## Whole-cell proteome of human HAP1 wild-type and TAP1, TAP2 and ERAP1 knockout cells, untreated or exposed to interferon-γ (1 to 290 of 581)

HAP1 is a near-haploid human cell line derived from a chronic myeloid leukaemia line. Wild-type cells were compared with knockouts of three antigen-processing genes: TAP1 and TAP2, the two halves of the transporter that moves cytosolic peptides into the endoplasmic reticulum for loading onto HLA class I, and ERAP1, an ER aminopeptidase that trims peptides to optimal length. Each line was cultured with or without interferon-γ (20 IU/ml for 24 h), a cytokine that switches on the antigen-processing machinery, and whole-cell proteomes were measured.

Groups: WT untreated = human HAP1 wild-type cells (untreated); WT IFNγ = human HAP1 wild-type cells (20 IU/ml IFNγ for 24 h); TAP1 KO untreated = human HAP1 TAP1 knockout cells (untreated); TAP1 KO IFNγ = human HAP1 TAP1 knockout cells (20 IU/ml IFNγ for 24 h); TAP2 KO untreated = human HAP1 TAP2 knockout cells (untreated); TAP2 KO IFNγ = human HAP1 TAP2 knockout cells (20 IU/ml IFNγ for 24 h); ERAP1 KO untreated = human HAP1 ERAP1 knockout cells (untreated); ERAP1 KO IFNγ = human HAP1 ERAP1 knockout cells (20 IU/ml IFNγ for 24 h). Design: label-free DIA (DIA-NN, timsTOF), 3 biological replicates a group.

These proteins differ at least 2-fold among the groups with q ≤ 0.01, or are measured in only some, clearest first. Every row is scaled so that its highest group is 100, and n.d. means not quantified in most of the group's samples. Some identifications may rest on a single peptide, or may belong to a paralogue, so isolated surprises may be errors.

gene	protein	WT untreated	WT IFNγ	TAP1 KO untreated	TAP1 KO IFNγ	TAP2 KO untreated	TAP2 KO IFNγ	ERAP1 KO untreated	ERAP1 KO IFNγ
BST2	Bone marrow stromal antigen 2	52	100	11	55	n.d.	29	6	48
TAPBP	Tapasin	16	100	9	38	14	75	17	76
IFITM1	Interferon-induced transmembrane protein 1	n.d.	100	7	88	6	72	6	82
STAT1	Signal transducer and activator of transcription 1-alpha/beta	17	100	18	92	18	82	18	96
PSMB9	Proteasome subunit beta type-9	13	100	9	86	7	74	6	83
TAP1	Antigen peptide transporter 1	16	88	n.d.	3	18	100	16	90
ANXA1	Annexin A1	95	100	22	22	14	20	67	66
APOL2	Apolipoprotein L2	16	100	15	57	17	68	19	77
HLA-B	HLA class I histocompatibility antigen, B alpha chain	21	100	16	65	18	70	21	73
PSMB10	Proteasome subunit beta type-10	10	100	11	60	12	83	n.d.	63
WARS1	Tryptophan--tRNA ligase, cytoplasmic	18	100	21	65	17	96	18	73
HLA-A	HLA class I histocompatibility antigen, A alpha chain	21	69	15	100	13	30	13	38
DTX3L	E3 ubiquitin-protein ligase DTX3L	25	100	24	85	29	89	24	85
B2M	Beta-2-microglobulin	26	100	14	37	20	52	20	56
ISG15	Ubiquitin-like protein ISG15	21	100	20	93	21	56	19	68
HMGN3	High mobility group nucleosome-binding domain-containing protein 3	100	99	40	3	55	83	73	76
HLA-C	HLA class I histocompatibility antigen, C alpha chain	25	100	25	64	19	67	22	54
SAMHD1	Deoxynucleoside triphosphate triphosphohydrolase SAMHD1	33	100	32	74	35	77	33	72
VCAM1	Vascular cell adhesion protein 1	n.d.	n.d.	81	98	90	100	17	19
UBE2L6	Ubiquitin/ISG15-conjugating enzyme E2 L6	13	64	15	40	16	100	22	81
ICMT	Protein-S-isoprenylcysteine O-methyltransferase	71	86	76	56	26	25	100	78
HIGD1A	HIG1 domain family member 1A, mitochondrial	100	30	22	22	13	16	16	17
COX7A2	Cytochrome c oxidase subunit 7A2, mitochondrial	85	100	32	50	14	24	18	36
CNBP	CCHC-type zinc finger nucleic acid binding protein	15	100	22	20	36	61	35	42
COPZ1	Coatomer subunit zeta-1	100	29	40	23	18	28	18	28
KRT18	Keratin, type I cytoskeletal 18	27	27	100	94	38	35	38	38
KRT8	Keratin, type II cytoskeletal 8	20	15	93	100	27	35	29	33
PSME2	Proteasome activator complex subunit 2	34	100	29	85	33	98	35	91
ITM2A	Integral membrane protein 2A	64	56	26	36	94	100	44	47
GLUL	Glutamine synthetase	37	70	56	100	30	53	32	46
PML	Protein PML	36	100	37	73	40	88	38	81
ACTL8	Actin-like protein 8	100	73	n.d.	n.d.	16	11	9	n.d.
TAP2	Antigen peptide transporter 2	23	100	n.d.	18	n.d.	n.d.	22	88
MIF	Macrophage migration inhibitory factor	100	37	40	34	25	33	29	29
PSRC1	Proline/serine-rich coiled-coil protein 1	41	100	38	81	38	88	43	97
MAP1A	Microtubule-associated protein 1A	48	40	69	61	41	37	100	84
KCTD12	BTB/POZ domain-containing protein KCTD12	84	95	41	44	30	32	92	100
GNAO1	Guanine nucleotide-binding protein G(o) subunit alpha	86	73	100	77	43	28	62	41
PARP14	Protein mono-ADP-ribosyltransferase PARP14	41	100	39	88	44	91	42	98
PARP9	Protein mono-ADP-ribosyltransferase PARP9	35	100	42	96	44	94	41	95
DCLK1	Serine/threonine-protein kinase DCLK1	66	100	36	52	68	85	57	71
LAP3	Cytosol aminopeptidase	47	100	47	83	50	100	43	89
GPC3	Glypican-3	33	34	100	95	45	46	40	46
RENBP	N-acylglucosamine 2-epimerase	100	99	34	38	29	31	30	28
ERAP1	Endoplasmic reticulum aminopeptidase 1	39	100	44	87	46	97	n.d.	n.d.
PSME1	Proteasome activator complex subunit 1	41	87	32	89	39	100	41	96
KRTCAP2	Dolichyl-diphosphooligosaccharide--protein glycosyltransferase subunit KCP2	100	54	52	83	n.d.	26	n.d.	13
MT-ND3	NADH-ubiquinone oxidoreductase chain 3	100	25	n.d.	11	n.d.	10	n.d.	n.d.
G6PC3	Glucose-6-phosphatase 3	100	24	n.d.	n.d.	19	21	25	14
NAPRT	Nicotinate phosphoribosyltransferase	73	78	38	37	90	83	100	95
HSP90AB4P	Putative heat shock protein HSP 90-beta 4	25	17	34	19	100	92	87	48
MVK	Mevalonate kinase	54	49	52	39	96	81	100	72
DMAC1	Distal membrane-arm assembly complex protein 1	53	27	37	100	15	20	13	27
CADM1	Cell adhesion molecule 1	60	54	80	100	n.d.	n.d.	25	31
ACTB	Actin, cytoplasmic 1	100	41	44	51	20	41	20	43
CAPN5	Calpain-5	33	100	56	76	39	87	35	72
MT-ATP8	ATP synthase F(0) complex subunit 8	68	100	46	46	22	38	33	53
OCC1	Overexpressed in colon carcinoma 1 protein	100	59	69	21	60	51	44	46
TRIM21	E3 ubiquitin-protein ligase TRIM21	46	100	54	100	45	88	44	85
HCLS1	Hematopoietic lineage cell-specific protein	49	38	85	67	100	95	57	48
MACF1	Microtubule-actin cross-linking factor 1, isoforms 1/2/3/4/5	68	64	100	88	43	39	80	71
DACH1	Dachshund homolog 1	100	90	47	44	83	69	98	92
HMGA1	High mobility group protein HMG-I/HMG-Y	56	53	29	100	19	29	25	35
CRABP1	Cellular retinoic acid-binding protein 1	52	43	100	93	44	43	53	58
CDK11A	Cyclin-dependent kinase 11A	100	83	79	73	17	60	19	46
CRYM	Ketimine reductase mu-crystallin	47	58	100	99	62	60	37	40
TOMM20	Mitochondrial import receptor subunit TOM20 homolog	25	18	16	100	12	18	11	35
UQCRQ	Cytochrome b-c1 complex subunit 8	74	100	37	36	26	34	27	55
CHURC1	Protein Churchill	76	100	71	98	32	68	25	54
ASS1	Argininosuccinate synthase	58	57	94	100	55	62	40	39
PTTG1IP	Pituitary tumor-transforming gene 1 protein-interacting protein	100	42	26	33	35	39	39	38
UFM1	Ubiquitin-fold modifier 1	62	72	51	100	20	38	18	60
VMA21	Vacuolar ATPase assembly integral membrane protein VMA21	100	83	54	63	48	55	29	47
RPL22L1	Ribosomal protein eL22-like	89	90	56	70	100	96	44	48
SELENOI	Ethanolaminephosphotransferase 1	100	61	93	77	19	40	24	28
PTMS	Parathymosin	79	100	73	89	23	81	16	58
SQOR	Sulfide:quinone oxidoreductase, mitochondrial	45	83	71	100	56	89	58	87
CDC42SE2	CDC42 small effector protein 2	100	88	92	85	26	69	29	40
SOCS2	Suppressor of cytokine signaling 2	63	21	92	58	93	72	100	67
CCND1	G1/S-specific cyclin-D1	50	59	41	62	31	50	61	100
SLC38A5	Sodium-coupled neutral amino acid transporter 5	65	62	38	48	100	98	66	80
MT-ND1	NADH-ubiquinone oxidoreductase chain 1	71	34	78	21	84	81	100	70
NIBAN1	Protein Niban 1	100	97	96	99	50	40	98	95
NDUFA12	NADH dehydrogenase [ubiquinone] 1 alpha subcomplex subunit 12	88	100	59	41	49	52	78	70
TPM1	Tropomyosin alpha-1 chain	38	44	53	100	48	66	48	68
PARP12	Protein mono-ADP-ribosyltransferase PARP12	49	100	52	86	56	85	46	87
UBE2E3	Ubiquitin-conjugating enzyme E2 E3	19	8	14	100	15	15	11	20
ATP5ME	ATP synthase F(0) complex subunit e, mitochondrial	100	63	53	49	26	38	24	41
ABRACL	Costars family protein ABRACL	53	27	58	20	87	66	100	47
PGGHG	Protein-glucosylgalactosylhydroxylysine glucosidase	48	38	49	18	59	63	100	56
FBXL12	F-box/LRR-repeat protein 12	100	57	61	79	21	72	30	66
SQLE	Squalene monooxygenase	50	47	51	34	100	91	82	62
POMP	Proteasome maturation protein	57	89	51	100	45	82	43	77
AKR1C1	Aldo-keto reductase family 1 member C1	36	30	100	69	33	27	44	44
FDFT1	Squalene synthase	50	61	60	67	92	96	95	100
GCHFR	GTP cyclohydrolase 1 feedback regulatory protein	54	50	53	31	88	69	100	53
TMT1A	Thiol S-methyltransferase TMT1A	43	39	78	100	45	44	77	81
TMSB4X	Thymosin beta-4	100	93	74	60	22	37	44	38
MYO5B	Unconventional myosin-Vb	46	75	70	90	63	100	61	86
OSTC	Oligosaccharyltransferase complex subunit OSTC	50	43	45	100	20	38	23	39
TRIM22	E3 ubiquitin-protein ligase TRIM22	61	100	46	77	48	73	45	79
DDX60	Probable ATP-dependent RNA helicase DDX60	n.d.	100	38	97	52	70	34	89
CA13	Carbonic anhydrase 13	42	88	51	100	29	79	43	91
NDUFA4	Cytochrome c oxidase subunit NDUFA4	100	64	40	60	29	57	39	58
CSRP1	Cysteine and glycine-rich protein 1	43	48	76	100	82	83	61	66
HLA-E	HLA class I histocompatibility antigen, alpha chain E	30	61	n.d.	51	31	53	28	100
IDO1	Indoleamine 2,3-dioxygenase 1	n.d.	100	n.d.	71	n.d.	41	n.d.	52
PCLAF	PCNA-associated factor	74	83	40	77	68	100	53	88
ADISSP	Adipose-secreted signaling protein	60	63	78	100	41	41	40	54
ANKS3	Ankyrin repeat and SAM domain-containing protein 3	26	19	38	100	31	31	31	23
IFI35	Interferon-induced 35 kDa protein	n.d.	100	25	77	n.d.	85	n.d.	80
LGALS3BP	Galectin-3-binding protein	51	73	46	76	73	100	59	95
NMI	N-myc-interactor	n.d.	100	22	76	24	87	19	86
FAM124A	Protein FAM124A	45	43	67	60	54	48	100	83
C16orf87	UPF0547 protein C16orf87	33	100	34	46	55	79	39	64
CHMP1A	Charged multivesicular body protein 1a	68	73	61	100	42	51	36	60
RPL37A	Large ribosomal subunit protein eL43	39	100	45	97	42	65	36	74
GOLT1B	Vesicle transport protein GOT1B	44	23	66	26	87	68	100	47
MED7	Mediator of RNA polymerase II transcription subunit 7	100	75	82	49	21	70	46	57
GBP1	Guanylate-binding protein 1	n.d.	100	n.d.	63	n.d.	49	n.d.	57
PHYHIP	Phytanoyl-CoA hydroxylase-interacting protein	19	n.d.	22	n.d.	79	55	100	n.d.
ZFAND5	AN1-type zinc finger protein 5	59	49	85	87	52	53	94	100
EPHA4	Ephrin type-A receptor 4	85	70	67	46	73	59	100	84
COMMD2	COMM domain-containing protein 2	40	31	53	25	85	59	100	38
RPL35A	Large ribosomal subunit protein eL33	35	62	56	100	45	39	41	26
SDSL	Serine dehydratase-like	61	64	100	81	65	77	35	51
TOMM7	Mitochondrial import receptor subunit TOM7 homolog	20	13	17	n.d.	75	100	33	31
GRAMD1C	Protein Aster-C	100	67	35	56	29	43	26	62
GALNT11	Polypeptide N-acetylgalactosaminyltransferase 11	22	n.d.	89	100	n.d.	n.d.	91	n.d.
NUDT11	Diphosphoinositol polyphosphate phosphohydrolase 3-beta	63	100	58	76	62	75	40	67
H2AC18	Histone H2A type 2-A	39	100	71	10	50	49	80	23
FAM89A	Protein FAM89A	55	39	62	13	60	70	100	36
SVBP	Small vasohibin-binding protein	100	72	84	64	41	63	49	36
TPD52	Tumor protein D52	68	66	63	100	32	57	42	65
SLC38A2	Sodium-coupled neutral amino acid symporter 2	60	63	34	59	78	82	72	100
LGALS1	Galectin-1	97	63	71	47	75	68	100	69
NUBP2	Cytosolic Fe-S cluster assembly factor NUBP2	44	21	42	25	83	61	100	24
CNIH1	Protein cornichon homolog 1	n.d.	n.d.	n.d.	19	n.d.	n.d.	100	n.d.
LIN28B	Protein lin-28 homolog B	76	78	55	55	56	49	100	92
INA	Alpha-internexin	52	41	100	61	33	32	76	63
HINT1	Adenosine 5'-monophosphoramidase HINT1	70	54	68	34	76	69	100	48
POTEI	POTE ankyrin domain family member I	77	100	78	97	43	79	26	74
CLN5	Bis(monoacylglycero)phosphate synthase CLN5	83	91	84	100	52	49	56	65
MFSD14A	Hippocampus abundant transcript 1 protein	31	32	34	47	100	88	64	96
ARG2	Arginase-2, mitochondrial	59	48	100	87	64	58	61	57
DR1	Protein Dr1	100	89	48	64	28	35	21	39
HMGA2	High mobility group protein HMGI-C	69	78	67	85	46	54	100	96
UQCRB	Cytochrome b-c1 complex subunit 7	97	100	64	59	44	57	67	83
HOXD13	Homeobox protein Hox-D13	45	52	32	25	32	29	100	84
NME2P1	Putative nucleoside diphosphate kinase	n.d.	n.d.	n.d.	100	n.d.	n.d.	n.d.	29
TSEN15	tRNA-splicing endonuclease subunit Sen15	100	45	46	28	37	39	44	32
GXYLT1	Glucoside xylosyltransferase 1	81	34	87	34	95	80	100	75
ATP5F1E/ATP5F1EP2	ATP synthase F(1) complex subunit epsilon, mitochondrial	30	100	29	92	23	30	14	59
TNFRSF10A	Tumor necrosis factor receptor superfamily member 10A	41	34	46	31	68	60	100	54
H1-3	Histone H1.3	89	100	71	32	31	34	20	38
RNF149	E3 ubiquitin-protein ligase RNF149	52	69	40	47	91	100	88	80
POLR2I	DNA-directed RNA polymerase II subunit RPB9	49	100	44	52	47	66	53	65
IFI30	Gamma-interferon-inducible lysosomal thiol reductase	37	100	45	63	36	59	37	69
OSTM1	Osteopetrosis-associated transmembrane protein 1	81	100	81	93	35	87	45	57
ZNF593	Zinc finger protein 593	58	72	37	100	45	62	38	58
ZNHIT3	Zinc finger HIT domain-containing protein 3	54	100	69	98	40	79	57	85
HMGCR	3-hydroxy-3-methylglutaryl-coenzyme A reductase	59	46	60	70	100	93	78	96
NEDD9	Enhancer of filamentation 1	57	51	90	100	47	48	61	67
ZDHHC4	Palmitoyltransferase ZDHHC4	30	36	47	28	76	56	100	47
DPH3	Diphthamide biosynthesis protein 3	100	29	42	21	16	18	n.d.	22
PAX2	Paired box protein Pax-2	100	63	62	70	34	67	47	40
NBEAL1	Neurobeachin-like protein 1	78	85	100	37	78	71	96	55
MGST2	Microsomal glutathione S-transferase 2	100	62	40	75	33	35	34	49
HYPK	Huntingtin-interacting protein K	54	36	54	26	78	84	100	55
MCOLN3	Mucolipin-3	100	84	74	n.d.	48	39	14	85
ALDH1A2	Retinal dehydrogenase 2	51	57	38	100	30	46	21	75
RPL29	Large ribosomal subunit protein eL29	100	82	57	66	30	62	32	40
MCFD2	Multiple coagulation factor deficiency protein 2	42	27	31	100	19	34	27	54
IFIT1	Antiviral innate immune response effector IFIT1	19	100	25	61	n.d.	23	n.d.	17
BTF3	Transcription factor BTF3	66	53	66	32	76	67	100	58
MOCS2	Molybdopterin synthase sulfur carrier subunit	84	78	71	100	42	51	46	72
NEBL	Nebulette	100	54	35	57	35	18	51	33
COX7A2L	Cytochrome c oxidase subunit 7A2-like, mitochondrial	89	100	49	59	43	47	52	59
LRRC1	Leucine-rich repeat-containing protein 1	49	47	100	62	47	50	59	48
ARL2BP	ADP-ribosylation factor-like protein 2-binding protein	54	61	72	100	65	51	48	40
ABCB6	ATP-binding cassette sub-family B member 6	58	77	31	100	20	27	18	70
CKM	Creatine kinase M-type	45	45	76	n.d.	100	94	67	34
KREMEN2	Kremen protein 2	48	33	57	25	87	56	100	43
NAA40	N-alpha-acetyltransferase 40	60	24	72	35	68	100	96	63
MPDZ	Multiple PDZ domain protein	100	87	51	n.d.	n.d.	n.d.	26	46
SLC39A8	Metal cation symporter ZIP8	26	24	36	18	67	41	100	36
NEMP1	Nuclear envelope integral membrane protein 1	76	93	62	100	52	48	33	90
INTS6L	Integrator complex subunit 6-like	51	n.d.	42	20	100	60	89	n.d.
APRT	Adenine phosphoribosyltransferase	83	95	100	39	85	92	88	64
ELOF1	Transcription elongation factor 1 homolog	34	100	59	60	77	75	79	66
TRHDE	Thyrotropin-releasing hormone-degrading ectoenzyme	44	46	100	77	39	n.d.	76	48
EIF5A2	Eukaryotic translation initiation factor 5A-2	75	58	73	33	91	90	100	63
GYG1	Glycogenin-1	82	79	78	100	56	62	48	67
RPL31	Large ribosomal subunit protein eL31	59	73	62	100	46	53	40	67
CTSC	Dipeptidyl peptidase 1	100	95	67	50	67	71	65	74
TIMM17A	Mitochondrial import inner membrane translocase subunit Tim17-A	68	23	89	25	88	100	82	72
APOBEC3C	DNA dC->dU-editing enzyme APOBEC-3C	30	34	100	81	n.d.	32	n.d.	54
ANKRD9	Ankyrin repeat domain-containing protein 9	46	19	100	n.d.	84	86	77	55
PRSS12	Neurotrypsin	54	67	90	88	49	61	91	100
DAZL	Deleted in azoospermia-like	69	40	61	37	100	72	23	26
SP110	Sp110 nuclear body protein	45	98	51	81	54	100	48	86
TMEM14C	Transmembrane protein 14C	100	n.d.	29	38	25	21	n.d.	n.d.
PYCARD	Apoptosis-associated speck-like protein containing a CARD	35	54	56	60	55	54	100	92
KLHL18	Kelch-like protein 18	100	39	26	n.d.	32	23	23	n.d.
ATP5MK	ATP synthase F(0) complex subunit k, mitochondrial	100	90	64	59	36	62	49	64
NAAA	N-acylethanolamine-hydrolyzing acid amidase	100	95	86	81	60	58	56	50
CHCHD1	Small ribosomal subunit protein mS37	88	100	62	97	45	68	50	89
CCDC71L	Coiled-coil domain-containing protein 71L	84	100	80	77	51	84	38	82
UQCC3	Ubiquinol-cytochrome-c reductase complex assembly factor 3	100	23	32	27	41	29	39	29
ANAPC15	Anaphase-promoting complex subunit 15	62	31	74	36	69	70	100	50
CRTC1	CREB-regulated transcription coactivator 1	71	n.d.	78	20	86	83	100	88
SNRPGP15/SNRPG	Putative small nuclear ribonucleoprotein G-like protein 15	100	68	82	35	53	91	44	84
RBMS1	RNA-binding motif, single-stranded-interacting protein 1	88	100	78	74	36	71	50	66
CT45A8/CT45A9/CT45A2/…	Cancer/testis antigen family 45 member A8	100	85	38	60	n.d.	n.d.	n.d.	n.d.
FITM2	Acyl-coenzyme A diphosphatase FITM2	35	n.d.	62	100	n.d.	40	21	25
RAB27A	Ras-related protein Rab-27A	60	92	70	100	62	73	49	85
USP6NL	USP6 N-terminal-like protein	76	66	98	33	100	97	97	72
NSUN7	Putative methyltransferase NSUN7	94	96	86	100	44	79	55	56
HOOK1	Protein Hook homolog 1	41	48	100	90	36	38	63	56
BPNT2	Golgi-resident adenosine 3',5'-bisphosphate 3'-phosphatase	52	47	45	100	39	41	43	51
ARV1	Protein ARV1	100	32	31	53	24	34	34	41
GCA	Grancalcin	56	56	74	100	53	59	45	79
SH3BGRL3	SH3 domain-binding glutamic acid-rich-like protein 3	72	61	57	46	62	66	100	78
DTWD2	tRNA-uridine aminocarboxypropyltransferase 2	82	100	69	98	53	63	34	60
ERP44	Endoplasmic reticulum resident protein 44	65	82	66	100	54	72	46	79
WDFY1	WD repeat and FYVE domain-containing protein 1	55	69	62	100	51	67	46	70
PLXNC1	Plexin-C1	28	57	97	88	84	71	83	100
ENDOG	Endonuclease G, mitochondrial	93	67	69	49	100	97	69	69
RPS23	Small ribosomal subunit protein uS12	100	88	75	80	46	53	40	66
C19orf53	Leydig cell tumor 10 kDa protein homolog	n.d.	100	38	86	n.d.	20	24	69
MOXD1	DBH-like monooxygenase protein 1	60	56	100	94	48	50	78	70
GRM1	Metabotropic glutamate receptor 1	49	23	29	100	n.d.	80	50	n.d.
CHCHD2	Coiled-coil-helix-coiled-coil-helix domain-containing protein 2	100	55	73	76	48	68	54	54
MT-ND5	NADH-ubiquinone oxidoreductase chain 5	83	94	82	93	42	62	54	100
RAB6D/RAB6C	Ras-related protein Rab-6D	100	28	64	32	37	37	22	48
PLSCR1	Phospholipid scramblase 1	61	100	60	85	57	69	50	83
COL6A2	Collagen alpha-2(VI) chain	100	89	93	100	74	81	39	98
CALM1/CALM2/CALM3	Calmodulin-1	37	35	27	100	26	45	21	58
KLF13	Krueppel-like factor 13	83	100	93	68	34	76	58	45
SEC61A1	Protein transport protein Sec61 subunit alpha isoform 1	48	58	51	100	52	57	41	65
DLX1	Homeobox protein DLX-1	57	59	39	27	39	28	100	63
ZBTB7A	Zinc finger and BTB domain-containing protein 7A	59	41	51	33	97	82	100	63
MT-ATP6	ATP synthase F(0) complex subunit a	97	100	61	73	44	59	69	84
NDUFA7	NADH dehydrogenase [ubiquinone] 1 alpha subcomplex subunit 7	100	93	59	57	43	45	56	58
ADH5	Alcohol dehydrogenase class-3	69	79	59	100	55	70	42	77
TSPY2/TSPY3/TSPY4/…	Testis-specific Y-encoded protein 2	58	71	47	100	33	49	n.d.	74
CUTA	Protein CutA	62	59	74	48	85	81	100	62
TUBB3	Tubulin beta-3 chain	65	52	80	31	73	64	100	42
BTN3A3	Butyrophilin subfamily 3 member A3	53	96	22	68	36	100	37	81
ALX4	Homeobox protein aristaless-like 4	100	84	52	46	53	62	37	40
GINS2	DNA replication complex GINS protein PSF2	90	78	64	100	53	67	39	71
AP5S1	AP-5 complex subunit sigma-1	36	57	38	57	100	84	98	53
SCAMP4	Secretory carrier-associated membrane protein 4	80	81	86	37	100	86	97	76
SLC16A3	Monocarboxylate transporter 4	85	76	47	59	75	70	100	90
GADD45GIP1	Large ribosomal subunit protein mL64	90	100	60	69	46	71	65	83
ACBD7	Acyl-CoA-binding domain-containing protein 7	75	86	78	84	38	100	39	50
MOB3B	MOB kinase activator 3B	47	100	44	38	73	56	59	60
TGIF2	Homeobox protein TGIF2	73	100	47	49	22	42	22	80
EHBP1L1	EH domain-binding protein 1-like protein 1	75	66	58	48	80	66	100	87
ERVK-24	Endogenous retrovirus group K member 24 Gag polyprotein	100	71	90	63	55	68	57	44
GTF2A2	Transcription initiation factor IIA subunit 2	48	98	94	100	36	46	46	91
LYRM2	LYR motif-containing protein 2	100	76	44	82	42	61	36	50
LSM5	U6 snRNA-associated Sm-like protein LSm5	100	29	51	38	30	61	79	29
CLNS1A	Methylosome subunit pICln	81	89	82	100	44	61	44	62
MRPL42	Large ribosomal subunit protein mL42	60	35	36	100	30	36	34	46
KANSL2	KAT8 regulatory NSL complex subunit 2	68	90	50	39	97	85	100	67
DPY30	Protein dpy-30 homolog	44	57	50	100	28	35	31	41
MT1E	Metallothionein-1E	45	91	55	61	100	99	53	61
CEBPB	CCAAT/enhancer-binding protein beta	68	100	60	71	35	51	38	49
CNOT8	CCR4-NOT transcription complex subunit 8	48	50	44	100	42	44	32	47
RNF130	E3 ubiquitin-protein ligase RNF130	71	53	46	48	100	95	77	76
LGALS8	Galectin-8	47	51	83	82	96	97	81	100
RWDD1	RWD domain-containing protein 1	38	36	33	100	40	39	34	42
NPM3	Nucleoplasmin-3	65	59	58	45	85	76	100	63
MRPL17	Large ribosomal subunit protein bL17m	72	100	54	82	49	62	47	78
GABRA5	Gamma-aminobutyric acid receptor subunit alpha-5	30	n.d.	n.d.	n.d.	85	74	100	60
TMEM50A	Transmembrane protein 50A	35	41	33	59	70	100	69	36
RPP21	Ribonuclease P protein subunit p21	100	98	69	61	43	44	25	47
UBE2W	Ubiquitin-conjugating enzyme E2 W	100	39	44	36	n.d.	29	47	31
ARRDC3	Arrestin domain-containing protein 3	29	n.d.	n.d.	n.d.	100	85	90	89
IAH1	Isoamyl acetate-hydrolyzing esterase 1 homolog	n.d.	n.d.	n.d.	n.d.	100	87	50	35
LGALS7	Galectin-7	55	52	47	100	n.d.	25	29	61
ELOB	Elongin-B	64	59	49	100	38	49	41	55
SNAPIN	SNARE-associated protein Snapin	97	100	69	84	46	81	48	69
PYGM	Glycogen phosphorylase, muscle form	100	42	77	61	30	41	n.d.	36
ZNF706	Zinc finger protein 706	57	100	66	57	33	59	31	56
CRABP2	Cellular retinoic acid-binding protein 2	53	43	100	86	59	45	70	74
CPLX1	Complexin-1	92	48	74	63	41	53	100	77
MMGT1	ER membrane protein complex subunit 5	59	71	76	36	72	100	78	64
RPL34	Large ribosomal subunit protein eL34	77	100	65	92	61	75	40	90

Classic interferon-stimulated proteins, including STAT1, BST2, IFITM1, the immunoproteasome subunits PSMB9 and PSMB10, tapasin, B2M and the HLA-A, -B and -C heavy chains, are higher in every interferon-treated line than in the same line untreated. TAP1 is not detected in untreated TAP1 knockout cells and stays near background after interferon, confirming the deletion. The knockouts are separately derived clones, so some differences between genotypes that have no obvious link to antigen processing, such as VCAM1 not being detected in wild-type cells, or the higher keratin 8 and 18 in TAP1 knockout cells, more likely reflect clonal variation than loss of the targeted gene.